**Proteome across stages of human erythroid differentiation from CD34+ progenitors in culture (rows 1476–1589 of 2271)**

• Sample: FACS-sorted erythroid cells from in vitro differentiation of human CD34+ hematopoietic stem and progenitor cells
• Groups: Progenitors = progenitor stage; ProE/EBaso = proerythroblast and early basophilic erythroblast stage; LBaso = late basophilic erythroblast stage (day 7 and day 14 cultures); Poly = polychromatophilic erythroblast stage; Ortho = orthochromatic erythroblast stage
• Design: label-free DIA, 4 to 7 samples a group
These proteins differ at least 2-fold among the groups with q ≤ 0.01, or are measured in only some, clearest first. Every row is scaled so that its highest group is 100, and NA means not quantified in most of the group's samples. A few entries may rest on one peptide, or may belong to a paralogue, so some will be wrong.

| gene | accession | protein name | Progenitors | ProE/EBaso | LBaso | Poly | Ortho |
| --- | --- | --- | --- | --- | --- | --- | --- |
| KIF21B | O75037 | Kinesin-like protein KIF21B | 22 | 35 | 60 | 100 | 73 |
| CD59 | P13987 | CD59 glycoprotein | 45 | 53 | 58 | 71 | 100 |
| RRP36 | Q96EU6 | Ribosomal RNA processing protein 36 homolog | 40 | 41 | 40 | 43 | 100 |
| GNAI3 | P08754 | Guanine nucleotide-binding protein G(i) subunit alpha-3 | 100 | 83 | 65 | 50 | 62 |
| TFAP4 | Q01664 | Transcription factor AP-4 | 100 | 77 | 35 | NA | NA |
| UTP23 | Q9BRU9 | rRNA-processing protein UTP23 homolog | 100 | 89 | 89 | 95 | 20 |
| SMIM26 | A0A096LP01 | Small integral membrane protein 26 | 100 | 90 | 66 | 28 | NA |
| LMTK2 | Q8IWU2 | Serine/threonine-protein kinase LMTK2 | 41 | 45 | 51 | 85 | 100 |
| NDC80 | O14777 | Kinetochore protein NDC80 homolog | 49 | 64 | 85 | 100 | 50 |
| POMGNT2 | Q8NAT1 | Protein O-linked-mannose beta-1,4-N-acetylglucosaminyltransferase 2 | 44 | 57 | 60 | 85 | 100 |
| XK | P51811 | Endoplasmic reticulum membrane adapter protein XK | 36 | 38 | 65 | 67 | 100 |
| ASF1A | Q9Y294 | Histone chaperone ASF1A | 44 | 78 | 90 | 99 | 100 |
| TMCO3 | Q6UWJ1 | Transmembrane and coiled-coil domain-containing protein 3 | 39 | 100 | 90 | 21 | NA |
| TMPPE | Q6ZT21 | Transmembrane protein with metallophosphoesterase domain | 41 | 38 | 40 | 64 | 100 |
| SEC63 | Q9UGP8 | Translocation protein SEC63 homolog | 100 | 76 | 75 | 66 | 46 |
| RAC1 | P63000 | Ras-related C3 botulinum toxin substrate 1 | 100 | 50 | 46 | 44 | 51 |
| RBM4B | Q9BQ04 | RNA-binding protein 4B | 100 | 85 | 75 | 71 | 34 |
| TXLNG | Q9NUQ3 | Gamma-taxilin | 90 | 100 | 94 | 71 | 48 |
| GOLGA4 | Q13439 | Golgin subfamily A member 4 | 49 | 61 | 71 | 90 | 100 |
| LMNA | P02545 | Prelamin-A/C | 47 | 71 | 76 | 90 | 100 |
| PRPS1 | P60891 | Ribose-phosphate pyrophosphokinase 1 | 47 | 60 | 69 | 82 | 100 |
| RDH14 | Q9HBH5 | Retinol dehydrogenase 14 | 51 | 47 | 54 | 78 | 100 |
| TMEM33 | P57088 | Transmembrane protein 33 | 100 | 81 | 84 | 64 | 38 |
| ITM2B | Q9Y287 | Integral membrane protein 2B | 80 | 100 | 87 | 51 | 35 |
| TUBB2A | Q13885 | Tubulin beta-2A chain | 38 | 66 | 66 | 100 | 96 |
| HSPA5 | P11021 | Endoplasmic reticulum chaperone BiP | 100 | 71 | 61 | 47 | 51 |
| HDDC2 | Q7Z4H3 | 5'-deoxynucleotidase HDDC2 | 45 | 58 | 60 | 63 | 100 |
| MORF4L1 | Q9UBU8 | Mortality factor 4-like protein 1 | 100 | 99 | 83 | 73 | 47 |
| KMT5A | Q9NQR1 | N-lysine methyltransferase KMT5A | 35 | 41 | 57 | 77 | 100 |
| PDCD2L | Q9BRP1 | Programmed cell death protein 2-like | 76 | 100 | 73 | 51 | 37 |
| AFG1L | Q8WV93 | AFG1-like ATPase | 82 | 100 | 93 | 67 | 36 |
| VPS37C | A5D8V6 | Vacuolar protein sorting-associated protein 37C | 37 | 40 | 64 | 91 | 100 |
| ARPC3 | O15145 | Actin-related protein 2/3 complex subunit 3 | 100 | 49 | 50 | 52 | 62 |
| TSPAN5 | P62079 | Tetraspanin-5 | NA | 36 | 46 | 58 | 100 |
| NCAPG | Q9BPX3 | Condensin complex subunit 3 | 49 | 58 | 72 | 100 | 96 |
| KCMF1 | Q9P0J7 | E3 ubiquitin-protein ligase KCMF1 | 47 | 53 | 54 | 71 | 100 |
| NLE1 | Q9NVX2 | Notchless protein homolog 1 | 96 | 100 | 84 | 60 | 50 |
| APOL2 | Q9BQE5 | Apolipoprotein L2 | 52 | 97 | 100 | 65 | 49 |
| VAV1 | P15498 | Proto-oncogene vav | 100 | 32 | 31 | 18 | NA |
| PLEK2 | Q9NYT0 | Pleckstrin-2 | 30 | 40 | 37 | 52 | 100 |
| MLLT11 | Q13015 | Protein AF1q | 100 | 23 | NA | NA | NA |
| DUT | P33316 | Deoxyuridine 5'-triphosphate nucleotidohydrolase, mitochondrial | 84 | 97 | 100 | 86 | 48 |
| RNF149 | Q8NC42 | E3 ubiquitin-protein ligase RNF149 | 97 | 100 | 73 | 28 | NA |
| HELLS | Q9NRZ9 | Lymphoid-specific helicase | 79 | 83 | 100 | 100 | 50 |
| DDX20 | Q9UHI6 | Probable ATP-dependent RNA helicase DDX20 | 100 | 92 | 84 | 69 | 46 |
| RPS6KC1 | Q96S38 | Ribosomal protein S6 kinase delta-1 | 23 | 25 | 29 | 31 | 100 |
| FAM133B | Q5BKY9 | Protein FAM133B | 42 | 52 | 51 | 64 | 100 |
| KLC3 | Q6P597 | Kinesin light chain 3 | NA | NA | NA | 27 | 100 |
| COMMD5 | Q9GZQ3 | COMM domain-containing protein 5 | 100 | 80 | 65 | 55 | 41 |
| DNAJB14 | Q8TBM8 | DnaJ homolog subfamily B member 14 | 100 | 83 | 59 | 26 | NA |
| RAB27B | O00194 | Ras-related protein Rab-27B | 100 | 18 | 25 | 77 | NA |
| MRPL2 | Q5T653 | Large ribosomal subunit protein uL2m | 100 | 94 | 81 | 60 | 34 |
| ATP6V1B2 | P21281 | V-type proton ATPase subunit B, brain isoform | 48 | 58 | 62 | 70 | 100 |
| CLIP2 | Q9UDT6 | CAP-Gly domain-containing linker protein 2 | 29 | 23 | 26 | 81 | 100 |
| NARS2 | Q96I59 | Asparaginyl-tRNA synthetase | 100 | 83 | 72 | 49 | 48 |
| SAFB2 | Q14151 | Scaffold attachment factor B2 | 100 | 78 | 75 | 56 | 47 |
| CREG1 | O75629 | Protein CREG1 | 100 | 74 | 44 | 29 | 24 |
| MARVELD1 | Q9BSK0 | MARVEL domain-containing protein 1 | 100 | 41 | 21 | NA | NA |
| TPX2 | Q9ULW0 | Targeting protein for Xklp2 | 34 | 43 | 60 | 100 | 29 |
| MED6 | O75586 | Mediator of RNA polymerase II transcription subunit 6 | 49 | 35 | 49 | 42 | 100 |
| FDFT1 | P37268 | Squalene synthase | 76 | 100 | 89 | 36 | 36 |
| HS1BP3 | Q53T59 | HCLS1-binding protein 3 | 50 | 46 | 50 | 63 | 100 |
| SLC38A5 | Q8WUX1 | Sodium-coupled neutral amino acid transporter 5 | 62 | 92 | 100 | 83 | 43 |
| ELOVL1 | Q9BW60 | Very long chain fatty acid elongase 1 | 46 | 58 | 64 | 88 | 100 |
| ANKMY2 | Q8IV38 | Ankyrin repeat and MYND domain-containing protein 2 | 100 | 85 | 76 | 53 | 37 |
| ITGB3BP | Q13352 | Centromere protein R | 17 | 30 | 73 | 100 | 37 |
| PRKAR2B | P31323 | cAMP-dependent protein kinase type II-beta regulatory subunit | 68 | 100 | 80 | 58 | 48 |
| OSTM1 | Q86WC4 | Osteopetrosis-associated transmembrane protein 1 | 43 | 51 | 63 | 99 | 100 |
| RNF114 | Q9Y508 | E3 ubiquitin-protein ligase RNF114 | 86 | 100 | 86 | 53 | 36 |
| COLGALT1 | Q8NBJ5 | Procollagen galactosyltransferase 1 | 100 | 95 | 89 | 70 | 48 |
| ZC3H3 | Q8IXZ2 | Zinc finger CCCH domain-containing protein 3 | 27 | 32 | 46 | 69 | 100 |
| RRM2B | Q7LG56 | Ribonucleoside-diphosphate reductase subunit M2 B | 79 | 100 | 95 | 64 | 49 |
| FHL1 | Q13642 | Four and a half LIM domains protein 1 | 100 | 14 | NA | NA | NA |
| CARD19 | Q96LW7 | Caspase recruitment domain-containing protein 19 | 100 | 51 | 56 | 44 | 33 |
| DMAC2 | Q9NW81 | Distal membrane-arm assembly complex protein 2 | 94 | 100 | 96 | 74 | 48 |
| MGA | Q8IWI9 | MAX gene-associated protein | 99 | 100 | 92 | 23 | NA |
| PCBD2 | Q9H0N5 | Pterin-4-alpha-carbinolamine dehydratase 2 | 44 | 59 | 62 | 82 | 100 |
| HLTF | Q14527 | Helicase-like transcription factor | 70 | 96 | 98 | 100 | 42 |
| TUBB | P07437 | Tubulin beta chain | 69 | 82 | 95 | 100 | 43 |
| PURB | Q96QR8 | Transcriptional regulator protein Pur-beta | 48 | 54 | 57 | 72 | 100 |
| RPL7L1 | Q6DKI1 | Ribosomal protein uL30-like | 100 | 86 | 83 | 47 | 35 |
| COPS7A | Q9UBW8 | COP9 signalosome complex subunit 7a | 49 | 66 | 68 | 76 | 100 |
| DTWD2 | Q8NBA8 | tRNA-uridine aminocarboxypropyltransferase 2 | 100 | 75 | 97 | 19 | NA |
| DUSP3 | P51452 | Dual specificity protein phosphatase 3 | 100 | 64 | 47 | 27 | 29 |
| RAB8B | Q92930 | Ras-related protein Rab-8B | 54 | 48 | 50 | 64 | 100 |
| ENDOG | Q14249 | Endonuclease G, mitochondrial | 87 | 100 | 61 | 29 | NA |
| ABCC1 | P33527 | Multidrug resistance-associated protein 1 | 100 | 66 | 61 | 45 | NA |
| TSC22D2 | O75157 | TSC22 domain family protein 2 | 38 | 39 | 41 | 66 | 100 |
| GGH | Q92820 | Gamma-glutamyl hydrolase | 100 | 60 | 47 | 50 | 51 |
| TBC1D9B | Q66K14 | TBC1 domain family member 9B | 100 | 55 | 43 | 43 | 29 |
| KIF20B | Q96Q89 | Kinesin-like protein KIF20B | 52 | 67 | 75 | 100 | 44 |
| RCN1 | Q15293 | Reticulocalbin-1 | 100 | 65 | 59 | 56 | 47 |
| CHAC2 | Q8WUX2 | Glutathione-specific gamma-glutamylcyclotransferase 2 | 41 | 52 | 59 | 66 | 100 |
| MBP | P02686 | Myelin basic protein | 32 | 23 | 27 | 52 | 100 |
| LRRC57 | Q8N9N7 | Leucine-rich repeat-containing protein 57 | 46 | 49 | 66 | 95 | 100 |
| AKR1C2 | P52895 | Aldo-keto reductase family 1 member C2 | 100 | 84 | 42 | 29 | 55 |
| CNST | Q6PJW8 | Consortin | 100 | 29 | NA | NA | NA |
| IPO8 | O15397 | Importin-8 | 99 | 100 | 96 | 74 | 47 |
| CLGN | O14967 | Calmegin | 15 | 27 | 33 | 29 | 100 |
| SAMD9 | Q5K651 | Sterile alpha motif domain-containing protein 9 | 53 | 41 | 46 | 55 | 100 |
| MTHFR | P42898 | Methylenetetrahydrofolate reductase (NADPH) | 47 | 71 | 71 | 72 | 100 |
| TMEM233 | B4DJY2 | Transmembrane protein 233 | NA | NA | 31 | 55 | 100 |
| POFUT1 | Q9H488 | GDP-fucose protein O-fucosyltransferase 1 | 76 | 100 | 96 | 90 | 47 |
| SELENOP | P49908 | Selenoprotein P | 100 | 67 | 45 | 42 | 73 |
| HEBP2 | Q9Y5Z4 | Heme-binding protein 2 | 100 | 57 | 54 | 46 | 46 |
| AGAP2 | Q99490 | Arf-GAP with GTPase, ANK repeat and PH domain-containing protein 2 | 100 | 63 | 55 | 34 | NA |
| GHDC | Q8N2G8 | GH3 domain-containing protein | 100 | 53 | 30 | 34 | NA |
| ATR | Q13535 | Serine/threonine-protein kinase ATR | 100 | 71 | 57 | 29 | NA |
| BCAT2 | O15382 | Branched-chain-amino-acid aminotransferase, mitochondrial | 100 | 82 | 62 | 53 | 42 |
| DPAGT1 | Q9H3H5 | UDP-N-acetylglucosamine--dolichyl-phosphate N-acetylglucosaminephosphotransferase | 100 | 64 | 62 | 49 | 41 |
| ADCK1 | Q86TW2 | AarF domain-containing protein kinase 1 | 23 | 42 | 40 | 56 | 100 |
| TTI2 | Q6NXR4 | TELO2-interacting protein 2 | 89 | 100 | 98 | 56 | 33 |
| LYPLAL1 | Q5VWZ2 | Lysophospholipase-like protein 1 | 47 | 63 | 67 | 84 | 100 |
| GGACT | Q9BVM4 | Gamma-glutamylaminecyclotransferase | 42 | 40 | 48 | 51 | 100 |